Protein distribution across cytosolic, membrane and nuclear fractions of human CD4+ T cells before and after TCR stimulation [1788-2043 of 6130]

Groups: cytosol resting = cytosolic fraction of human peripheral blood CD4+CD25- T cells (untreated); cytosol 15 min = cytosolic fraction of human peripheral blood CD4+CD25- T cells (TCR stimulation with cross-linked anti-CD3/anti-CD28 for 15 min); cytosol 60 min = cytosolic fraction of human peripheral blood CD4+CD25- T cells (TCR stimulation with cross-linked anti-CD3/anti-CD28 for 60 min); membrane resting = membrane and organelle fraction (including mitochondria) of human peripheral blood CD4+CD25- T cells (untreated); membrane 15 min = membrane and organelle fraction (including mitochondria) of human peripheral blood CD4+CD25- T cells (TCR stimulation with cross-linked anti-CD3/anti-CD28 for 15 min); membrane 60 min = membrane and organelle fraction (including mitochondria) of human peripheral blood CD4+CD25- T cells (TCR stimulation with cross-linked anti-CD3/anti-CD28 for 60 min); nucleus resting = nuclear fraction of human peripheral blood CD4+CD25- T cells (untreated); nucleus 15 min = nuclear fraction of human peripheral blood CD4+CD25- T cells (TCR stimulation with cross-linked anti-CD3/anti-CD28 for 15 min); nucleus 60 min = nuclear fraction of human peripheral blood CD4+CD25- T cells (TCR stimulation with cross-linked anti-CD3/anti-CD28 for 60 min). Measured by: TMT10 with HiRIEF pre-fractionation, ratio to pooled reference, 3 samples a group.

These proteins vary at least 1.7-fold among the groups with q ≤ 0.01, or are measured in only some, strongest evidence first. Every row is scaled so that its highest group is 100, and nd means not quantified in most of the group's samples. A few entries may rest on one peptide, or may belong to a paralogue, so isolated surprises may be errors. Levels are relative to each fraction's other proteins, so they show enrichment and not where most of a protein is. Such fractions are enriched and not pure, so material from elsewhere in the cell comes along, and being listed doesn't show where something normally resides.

gene	protein_name	cytosol resting	cytosol 15 min	cytosol 60 min	membrane resting	membrane 15 min	membrane 60 min	nucleus resting	nucleus 15 min	nucleus 60 min
HECTD1	E3 ubiquitin-protein ligase HECTD1	95	100	94	29	30	23	28	25	36
EIF3E	Eukaryotic translation initiation factor 3 subunit E	96	95	100	30	31	26	27	22	31
SLC43A3	solute carrier family 43 member 3	17	17	19	95	87	100	39	41	33
SDHB	succinate dehydrogenase complex iron sulfur subunit B	13	14	13	87	100	89	37	36	25
GNB2	Guanine nucleotide-binding protein G(I)/G(S)/G(T) subunit beta-2	22	23	23	95	86	100	35	38	26
NDUFB7	NADH dehydrogenase [ubiquinone] 1 beta subcomplex subunit 7	18	19	21	89	95	100	52	47	40
EIF4G3	eukaryotic translation initiation factor 4 gamma 3	100	100	99	33	33	29	19	23	22
SLC8B1	solute carrier family 8 member B1	12	16	11	97	90	100	53	46	38
ACP6	Lysophosphatidic acid phosphatase type 6	18	17	22	100	89	93	41	38	32
TDRKH	tudor and KH domain containing	22	19	23	98	90	100	37	42	30
CACYBP	Calcyclin-binding protein	98	100	97	40	41	36	28	27	30
PDXDC1	Pyridoxal-dependent decarboxylase domain-containing protein 1	99	100	98	43	41	38	20	23	23
ACD	Adrenocortical dysplasia protein homolog	28	24	24	13	14	13	97	73	100
EPS15	Epidermal growth factor receptor substrate 15	100	100	96	43	41	37	26	23	28
SRSF4	Serine/arginine-rich splicing factor 4	21	21	22	63	62	63	95	88	100
RUVBL2	RuvB-like 2	42	41	42	22	22	21	78	78	100
MICOS13	MICOS complex subunit MIC13	16	14	16	85	88	100	72	64	72
KCNAB1	Voltage-gated potassium channel subunit beta-1	93	92	100	22	23	17	9	13	19
DAXX	Death domain-associated protein 6	14	15	17	37	36	39	79	75	100
GYPC	Glycophorin-C	17	18	17	100	88	100	41	44	38
TRIM41	E3 ubiquitin-protein ligase TRIM41	24	27	23	22	20	20	77	64	100
EML4	Echinoderm microtubule-associated protein-like 4	95	100	89	30	27	25	22	20	18
SAMD9	Sterile alpha motif domain-containing protein 9	100	100	100	34	31	28	25	24	30
CCT5	T-complex protein 1 subunit epsilon	97	100	95	39	40	34	29	28	33
RAB29	Ras-related protein Rab-7L1	21	22	24	93	89	100	46	49	52
CDC37	Hsp90 co-chaperone Cdc37	94	100	88	43	42	38	25	27	22
SEC23B	Protein transport protein Sec23B	100	97	100	34	34	30	26	27	40
NUDT4	Diphosphoinositol polyphosphate phosphohydrolase 2	100	100	97	25	27	21	23	22	29
NADSYN1	Glutamine-dependent NAD(+) synthetase	100	95	92	27	26	21	27	25	32
ZNF280C	Zinc finger protein 280C	20	20	17	16	14	16	88	87	100
OCIAD2	OCIA domain-containing protein 2	12	13	13	83	87	100	30	38	23
NDUFA11	NADH dehydrogenase [ubiquinone] 1 alpha subcomplex subunit 11	17	19	18	90	89	100	30	31	20
ANAPC1	Anaphase-promoting complex subunit 1	45	48	48	23	22	21	75	68	100
COX5B	Cytochrome c oxidase subunit 5B, mitochondrial	21	22	21	95	94	100	41	37	31
PYHIN1	Pyrin and HIN domain-containing protein 1	19	18	19	22	23	25	69	73	100
AFG2A	ATPase family gene 2 protein homolog A	92	100	96	29	28	24	27	28	33
EIF2B2	Translation initiation factor eIF2B subunit beta	90	90	100	29	28	23	21	23	22
MAPK15	Mitogen-activated protein kinase 15	96	100	94	32	32	27	21	20	23
ERLEC1	Endoplasmic reticulum lectin 1	18	23	17	86	88	100	40	45	43
HIF1AN	Hypoxia-inducible factor 1-alpha inhibitor	94	100	93	27	24	20	19	20	21
ILF3	interleukin enhancer binding factor 3	19	19	18	29	32	32	97	75	100
FBXO38	F-box only protein 38	23	20	22	32	35	38	78	72	100
ACAD8	Isobutyryl-CoA dehydrogenase, mitochondrial	27	26	25	99	97	100	41	47	30
SDR39U1	Epimerase family protein SDR39U1	21	24	21	94	82	100	38	41	30
MRPL54	Large ribosomal subunit protein mL54	21	20	20	96	89	100	53	52	42
HDHD2	Haloacid dehalogenase-like hydrolase domain-containing protein 2	99	92	100	28	28	23	19	19	25
SULT1B1	Sulfotransferase 1B1	95	98	100	37	36	32	23	26	30
GTPBP6	Putative GTP-binding protein 6	15	16	16	50	49	55	81	81	100
TRIM5	Tripartite motif-containing protein 5	92	100	97	25	28	22	24	22	31
QNG1	Queuosine 5'-phosphate N-glycosylase/hydrolase	100	92	93	25	26	21	24	22	30
NCK1	SH2/SH3 adapter protein NCK1	97	94	100	32	30	27	24	22	28
NCEH1	Neutral cholesterol ester hydrolase 1	20	23	18	95	97	100	52	46	48
RAB2B	RAB2B, member RAS oncogene family	23	23	19	89	90	100	42	37	20
SARAF	Store-operated calcium entry-associated regulatory factor	17	18	21	100	77	98	62	70	54
UBA2	SUMO-activating enzyme subunit 2	97	100	93	44	46	46	28	29	29
PAIP1	Polyadenylate-binding protein-interacting protein 1	92	100	92	33	30	30	25	23	28
RALY	RNA-binding protein Raly	3	3	3	6	4	5	42	40	100
LARS1	Leucine--tRNA ligase, cytoplasmic	98	98	100	30	30	24	29	29	33
RAB7A	Ras-related protein Rab-7a	26	26	27	99	87	100	41	41	32
VAMP7	Vesicle-associated membrane protein 7	22	19	21	86	86	100	37	45	36
MT-CO2	Cytochrome c oxidase subunit 2	23	24	23	85	83	100	36	38	32
GTF2H4	General transcription factor IIH subunit 4	18	17	15	36	34	34	80	87	100
UBLCP1	Ubiquitin-like domain-containing CTD phosphatase 1	97	100	98	31	30	27	21	21	26
DDX60	Probable ATP-dependent RNA helicase DDX60	97	100	98	30	29	25	35	33	40
ADPGK	ADP-dependent glucokinase	20	19	21	84	90	100	46	42	38
STK10	Serine/threonine-protein kinase 10	94	100	94	35	33	31	28	30	28
FBXW2	F-box/WD repeat-containing protein 2	100	100	99	28	33	27	28	25	34
TBC1D13	TBC1 domain family member 13	97	100	100	27	25	21	29	24	29
MMGT1	ER membrane protein complex subunit 5	18	20	18	88	90	100	37	42	28
DHRS7	Dehydrogenase/reductase SDR family member 7	22	21	22	85	91	100	37	38	29
ARHGAP45	Rho GTPase-activating protein 45	100	100	99	37	36	32	31	29	35
BZW1	eIF5-mimic protein 2	94	100	97	36	35	32	27	26	31
UBE2G1	Ubiquitin-conjugating enzyme E2 G1	95	92	100	26	27	21	29	26	39
DNAJA3	DnaJ homolog subfamily A member 3, mitochondrial	12	16	15	53	59	63	84	98	100
TARS2	Threonine--tRNA ligase, mitochondrial	25	25	24	88	87	100	50	48	42
OMA1	Metalloendopeptidase OMA1, mitochondrial	21	24	22	86	88	100	39	45	31
TSNAX	Translin-associated protein X	100	99	94	53	53	52	27	28	25
EIF2A	Eukaryotic translation initiation factor 2A	97	100	93	31	32	25	30	29	37
C11orf68	UPF0696 protein C11orf68	100	96	94	28	26	23	17	18	16
SMARCD2	SWI/SNF related, matrix associated, actin dependent regulator of chromatin, subfamily d, member 2	19	18	22	46	46	51	78	96	100
NSMAF	Protein FAN	98	100	97	31	26	21	24	25	29
TMF1	TATA element modulatory factor	26	26	26	86	85	100	37	40	32
UTP4	U3 small nucleolar RNA-associated protein 4 homolog	10	9	10	7	9	8	73	73	100
CCT2	T-complex protein 1 subunit beta	100	98	100	41	40	34	27	26	30
MAN1B1	Endoplasmic reticulum mannosyl-oligosaccharide 1,2-alpha-mannosidase	24	23	19	93	91	100	50	50	42
AP1S2	AP-1 complex subunit sigma-2	94	100	100	53	51	46	27	23	28
ELP4	elongator acetyltransferase complex subunit 4	98	100	98	32	30	26	25	27	37
PHF6	PHD finger protein 6	19	22	26	35	30	33	84	100	98
HINT2	Adenosine 5'-monophosphoramidase HINT2	27	27	23	95	93	100	43	38	33
HS2ST1	Heparan sulfate 2-O-sulfotransferase 1	22	20	21	53	50	62	75	71	100
HMBS	Porphobilinogen deaminase	97	100	88	28	27	20	19	21	26
CMSS1	Protein CMSS1	25	23	25	30	30	30	78	66	100
GPATCH1	G patch domain-containing protein 1	22	18	23	44	43	48	84	74	100
DSTN	Destrin	99	100	96	33	33	28	35	31	46
COX4I1	Cytochrome c oxidase subunit 4 isoform 1, mitochondrial	24	24	23	87	92	100	47	46	39
FAF2	FAS-associated factor 2	22	23	19	83	78	100	40	44	32
MRPS10	Small ribosomal subunit protein uS10m	25	25	24	85	84	100	38	42	36
TM9SF3	Transmembrane 9 superfamily member 3	20	22	22	92	89	100	41	40	35
GSTM1	Glutathione S-transferase Mu 1	94	77	100	22	24	18	16	16	24
DAP3	Small ribosomal subunit protein mS29	25	21	26	97	94	100	46	45	43
HSPBP1	Hsp70-binding protein 1	100	95	99	31	31	27	28	26	32
TMEM109	Voltage-gated monoatomic cation channel TMEM109	28	28	28	93	85	100	51	51	49
MAPK8	Mitogen-activated protein kinase 8	100	96	98	27	25	23	28	21	29
CASP7	Caspase-7	100	98	99	30	28	24	24	26	27
INTS11	Integrator complex subunit 11	17	18	18	23	23	24	67	72	100
GLIPR2	Golgi-associated plant pathogenesis-related protein 1	25	27	27	92	96	100	65	63	68
TMLHE	Trimethyllysine dioxygenase, mitochondrial	16	15	19	91	87	100	35	41	32
MRPL35	Large ribosomal subunit protein bL35m	13	17	17	94	75	100	40	41	31
EML2	Echinoderm microtubule-associated protein-like 2	100	98	100	27	25	21	25	25	30
IMPA1	Inositol monophosphatase 1	97	100	97	28	30	24	20	22	30
MSN	Moesin	97	100	99	39	39	33	26	24	30
DCTN1	Dynactin subunit 1	96	100	94	32	30	27	30	29	39
RBM7	RNA-binding protein 7	17	20	21	37	38	44	100	86	90
BTF3	Transcription factor BTF3	99	100	97	25	26	22	23	16	22
RAB8B	Ras-related protein Rab-8B	28	26	26	96	89	100	36	38	28
TAB1	TGF-beta-activated kinase 1 and MAP3K7-binding protein 1	99	100	100	40	39	35	32	28	37
RGS14	regulator of G-protein signaling 14	100	93	92	37	40	32	24	23	27
KCTD12	BTB/POZ domain-containing protein KCTD12	90	93	100	34	32	28	21	24	27
PLEK	Pleckstrin	95	100	93	28	28	21	27	23	31
GPRIN3	G protein-regulated inducer of neurite outgrowth 3	27	24	28	98	93	100	44	48	40
PDIA4	protein disulfide isomerase family A member 4	26	26	25	90	89	100	37	33	26
PPP2R2A	Serine/threonine-protein phosphatase 2A 55 kDa regulatory subunit B alpha isoform	99	100	98	32	28	28	21	22	27
PIK3CB	Phosphatidylinositol 4,5-bisphosphate 3-kinase catalytic subunit beta isoform	100	93	98	27	28	23	18	21	21
MGST2	Microsomal glutathione S-transferase 2	19	21	23	100	87	97	59	45	42
BCKDHA	2-oxoisovalerate dehydrogenase subunit alpha, mitochondrial	23	22	22	100	84	91	47	45	39
ZNF655	Zinc finger protein 655	21	19	21	34	34	35	89	90	100
SUPT5H	Transcription elongation factor SPT5	24	24	25	24	24	25	81	70	100
EIF3H	Eukaryotic translation initiation factor 3 subunit H	97	97	100	32	32	28	25	24	29
KIF1B	Kinesin-like protein KIF1B	99	100	96	31	31	27	24	24	35
ARHGAP18	Rho GTPase-activating protein 18	96	100	96	30	30	24	23	26	36
KANSL1	KAT8 regulatory NSL complex subunit 1	14	13	12	11	14	14	100	79	90
RBM27	RNA-binding protein 27	19	19	20	48	49	52	81	88	100
INPP5D	Phosphatidylinositol 3,4,5-trisphosphate 5-phosphatase 1	96	100	97	31	31	27	24	26	30
VPS13A	Intermembrane lipid transfer protein VPS13A	26	25	26	88	92	100	47	46	45
TUBB4A	Tubulin beta-4A chain	97	100	99	24	25	20	16	21	27
SACM1L	Phosphatidylinositol-3-phosphatase SAC1	24	21	21	90	94	100	41	45	35
CCDC93	coiled-coil domain containing 93	98	96	100	39	38	35	26	24	28
CLPX	ATP-dependent clpX-like chaperone, mitochondrial	19	21	20	84	86	100	34	36	28
HSPH1	Heat shock protein 105 kDa	100	100	99	51	52	47	29	29	31
UBXN6	UBX domain-containing protein 6	100	99	99	48	46	41	25	31	28
PPA2	Inorganic pyrophosphatase 2, mitochondrial	26	26	26	100	93	97	33	33	24
DCTN5	Dynactin subunit 5	93	100	90	32	28	22	28	25	31
IDH2	Isocitrate dehydrogenase [NADP], mitochondrial	22	22	21	93	88	100	39	42	31
SRPRA	Signal recognition particle receptor subunit alpha	19	22	21	93	89	100	49	51	48
LCOR	ligand dependent nuclear receptor corepressor	15	17	14	12	16	13	100	71	96
GCDH	Glutaryl-CoA dehydrogenase, mitochondrial	20	19	18	94	92	100	44	41	43
ATP6V1A	V-type proton ATPase catalytic subunit A	98	95	100	40	40	37	30	29	34
TMEM134	transmembrane protein 134	22	20	17	91	96	100	35	35	27
NAE1	NEDD8-activating enzyme E1 regulatory subunit	96	100	93	33	33	32	19	26	25
DYNC1I2	Cytoplasmic dynein 1 intermediate chain 2	96	100	95	28	29	24	27	28	34
GATAD2A	Transcriptional repressor p66-alpha	16	15	15	29	30	35	72	97	100
IAH1	isoamyl acetate-hydrolyzing esterase 1 homolog	91	100	100	32	30	25	25	25	32
GNL1	Guanine nucleotide-binding protein-like 1	94	100	100	32	32	27	28	27	33
NEDD4	E3 ubiquitin-protein ligase NEDD4	96	100	97	28	28	24	22	20	23
ABRACL	Costars family protein ABRACL	69	100	79	20	20	16	11	14	13
STK19	serine/threonine kinase 19	19	19	22	15	17	15	66	60	100
PYROXD1	Pyridine nucleotide-disulfide oxidoreductase domain-containing protein 1	100	98	99	32	33	27	31	24	29
PES1	pescadillo ribosomal biogenesis factor 1	24	25	23	30	32	33	88	66	100
ZNF629	Zinc finger protein 629	13	16	17	16	17	17	74	61	100
GRSF1	G-rich RNA sequence binding factor 1	25	23	26	87	89	100	55	61	55
IFT27	Intraflagellar transport protein 27 homolog	93	100	90	26	29	22	22	24	24
FASN	Fatty acid synthase	100	95	93	26	27	22	26	26	38
CHD6	Chromodomain-helicase-DNA-binding protein 6	22	19	22	33	33	34	83	74	100
MCEE	Methylmalonyl-CoA epimerase, mitochondrial	22	23	23	98	93	100	41	43	38
PSMA1	Proteasome subunit alpha type-1	96	100	99	47	48	41	27	26	31
PGM1	Phosphoglucomutase-1	96	100	97	28	31	23	26	26	30
SCO2	Protein SCO2 homolog, mitochondrial	24	22	25	87	82	100	73	71	71
ITPA	Inosine triphosphate pyrophosphatase	97	100	100	25	25	20	17	15	17
EPS15L1	epidermal growth factor receptor pathway substrate 15 like 1	92	100	88	49	46	49	21	22	26
STIM1	Stromal interaction molecule 1	23	22	24	88	90	100	43	46	35
SUN2	SUN domain-containing protein 2	27	28	26	87	86	100	63	60	60
PRKCD	Protein kinase C delta type	100	94	99	33	33	32	26	25	29
IFIT5	Interferon-induced protein with tetratricopeptide repeats 5	97	96	100	34	34	27	27	28	30
ACOT9	Acyl-coenzyme A thioesterase 9, mitochondrial	21	20	22	90	89	100	66	72	67
PTDSS1	Phosphatidylserine synthase 1	21	23	22	83	79	100	68	70	70
GATAD2B	GATA zinc finger domain containing 2B	19	17	17	37	38	41	86	100	92
TNPO3	Transportin-3	94	100	96	29	31	26	27	27	31
IMP4	IMP4 homolog, U3 small nucleolar ribonucleoprotein	18	17	17	22	23	21	78	74	100
GCLC	glutamate-cysteine ligase catalytic subunit	100	96	95	22	19	15	15	15	16
COMMD8	COMM domain-containing protein 8	95	100	93	39	36	32	20	19	23
PHF1	PHD finger protein 1	11	10	11	11	13	11	74	75	100
DIS3L2	DIS3-like exonuclease 2	90	90	100	29	28	23	23	19	29
GCLM	Glutamate--cysteine ligase regulatory subunit	97	100	94	24	23	17	20	18	23
MGME1	Mitochondrial genome maintenance exonuclease 1	18	17	22	91	90	100	55	47	51
HECTD3	E3 ubiquitin-protein ligase HECTD3	99	100	100	31	31	25	24	27	33
TXNL1	Thioredoxin-like protein 1	93	100	94	33	36	28	25	24	28
SLC25A52	Mitochondrial nicotinamide adenine dinucleotide transporter SLC25A52	7	9	9	85	86	100	26	30	20
CREM	cAMP-responsive element modulator	20	19	21	14	13	19	85	85	100
EDC4	Enhancer of mRNA-decapping protein 4	24	23	21	20	21	21	85	70	100
ATXN10	Ataxin-10	98	100	96	31	31	23	20	22	26
C1orf162	Transmembrane protein C1orf162	22	23	23	100	85	100	47	51	33
NBN	Nibrin	22	22	23	49	51	59	87	90	100
VPS53	Vacuolar protein sorting-associated protein 53 homolog	100	96	100	31	30	24	22	21	26
ALDH4A1	Delta-1-pyrroline-5-carboxylate dehydrogenase, mitochondrial	22	23	23	95	91	100	40	42	34
ARL8A	ADP-ribosylation factor-like protein 8A	42	41	43	90	87	100	29	36	17
PPP1R21	Protein phosphatase 1 regulatory subunit 21	94	100	98	33	34	30	29	26	32
VPS51	Vacuolar protein sorting-associated protein 51 homolog	99	100	98	35	31	28	26	24	32
RPN2	Dolichyl-diphosphooligosaccharide--protein glycosyltransferase subunit 2	25	25	23	84	86	100	52	51	52
ANO10	Anoctamin-10	21	21	21	85	88	100	45	45	41
ECE1	endothelin converting enzyme 1	22	26	26	90	87	100	56	56	55
KIF5B	Kinesin-1 heavy chain	99	100	99	29	29	25	23	22	27
SUPT7L	STAGA complex 65 subunit gamma	16	17	16	27	29	31	93	79	100
CNST	Consortin	25	22	26	96	84	100	42	40	29
SYNJ2BP-COX16	SYNJ2BP-COX16 readthrough	23	26	24	96	84	100	42	41	28
WARS2	Tryptophan--tRNA ligase, mitochondrial	18	20	19	95	89	100	65	71	82
VPS35	Vacuolar protein sorting-associated protein 35	99	98	100	40	38	37	26	24	27
OXCT1	Succinyl-CoA:3-ketoacid coenzyme A transferase 1, mitochondrial	21	22	23	94	96	100	38	39	34
GSK3A	glycogen synthase kinase 3 alpha	94	100	92	22	24	18	22	20	21
IQGAP2	Ras GTPase-activating-like protein IQGAP2	98	98	100	44	40	34	28	28	32
U2AF2	Splicing factor U2AF 65 kDa subunit	22	21	22	43	45	49	91	86	100
HTT	Huntingtin	100	95	96	30	32	24	26	25	31
POLE4	DNA polymerase epsilon subunit 4	98	100	96	35	34	35	21	25	23
VASP	Vasodilator-stimulated phosphoprotein	100	99	95	32	32	29	29	26	33
ARFGEF2	Brefeldin A-inhibited guanine nucleotide-exchange protein 2	93	100	97	39	38	33	30	26	32
MTERF1	mitochondrial transcription termination factor 1	11	10	15	28	32	29	67	62	100
USP8	Ubiquitin carboxyl-terminal hydrolase 8	96	100	97	34	32	27	31	29	36
EIF1AX	Eukaryotic translation initiation factor 1A, X-chromosomal	97	100	100	40	40	34	18	20	17
DHRS1	Dehydrogenase/reductase SDR family member 1	25	27	26	97	86	100	39	41	28
GDAP1	Ganglioside-induced differentiation-associated protein 1	8	7	8	64	55	71	89	81	100
IVD	isovaleryl-CoA dehydrogenase	22	23	21	100	98	98	44	41	35
RBMX	RNA-binding motif protein, X chromosome	10	11	9	19	16	19	100	71	74
SEC24C	Protein transport protein Sec24C	99	100	96	36	38	33	27	25	29
ATP6V1G1	V-type proton ATPase subunit G 1	95	100	92	42	37	34	16	17	14
GNL3	Guanine nucleotide-binding protein-like 3	22	21	23	34	35	36	74	72	100
TPT1	Translationally-controlled tumor protein	93	97	100	29	29	22	24	23	28
MTMR12	Myotubularin-related protein 12	100	100	100	43	41	37	28	27	32
MRPS16	Small ribosomal subunit protein bS16m	22	22	22	96	86	100	52	54	52
ANO6	Anoctamin-6	27	30	31	96	91	100	42	45	38
RBBP5	Retinoblastoma-binding protein 5	22	24	23	41	45	42	74	67	100
CRAT	Carnitine O-acetyltransferase	24	25	27	100	93	96	48	51	43
CHMP5	Charged multivesicular body protein 5	94	100	90	40	37	33	26	20	24
GTPBP1	GTP-binding protein 1	98	100	95	35	34	28	27	28	30
RPS15A	Small ribosomal subunit protein uS8	100	100	90	33	33	25	32	34	42
MTHFS	5-formyltetrahydrofolate cyclo-ligase	44	44	44	100	93	94	28	34	17
APBB1IP	Amyloid beta A4 precursor protein-binding family B member 1-interacting protein	98	100	98	32	31	27	27	25	30
ACSF3	Malonate--CoA ligase ACSF3, mitochondrial	25	26	26	91	86	100	39	42	34
CHD1	chromodomain helicase DNA binding protein 1	22	24	24	41	42	46	100	76	100
CRBN	cereblon	100	100	96	34	33	30	22	24	23
IQCC	IQ domain-containing protein C	15	17	14	100	80	98	36	52	28
MTAP	methylthioadenosine phosphorylase	100	100	95	30	30	26	30	27	34
MARS1	Methionine--tRNA ligase, cytoplasmic	95	98	100	31	30	27	29	29	34
PTPN6	Tyrosine-protein phosphatase non-receptor type 6	99	99	100	35	34	27	27	29	32
UBAC1	Ubiquitin-associated domain-containing protein 1	100	98	92	30	31	27	23	25	31
RAC2	Ras-related C3 botulinum toxin substrate 2	96	97	100	37	36	33	29	29	36
DNAJB9	DnaJ homolog subfamily B member 9	23	25	23	56	56	62	82	74	100
STX7	Syntaxin-7	22	22	22	94	94	100	43	42	38
SEC31A	Protein transport protein Sec31A	95	100	93	26	24	20	24	23	28
TPPP	Tubulin polymerization-promoting protein	98	100	97	46	46	41	26	29	25
MYO18A	myosin XVIIIA	96	100	90	27	26	23	38	35	48
NHERF1	Na(+)/H(+) exchange regulatory cofactor NHE-RF1	99	98	100	39	41	34	28	26	31
TAF15	TATA-binding protein-associated factor 2N	20	18	19	43	44	45	100	95	89
DPYSL2	Dihydropyrimidinase-related protein 2	97	100	99	31	30	25	30	30	38
INTS14	Integrator complex subunit 14	22	21	23	38	36	41	81	86	100
PTPN1	Tyrosine-protein phosphatase non-receptor type 1	22	21	24	94	92	100	39	45	36
ARMT1	Damage-control phosphatase ARMT1	100	94	97	26	24	22	26	24	28
EIF3B	Eukaryotic translation initiation factor 3 subunit B	98	100	95	34	35	29	28	27	34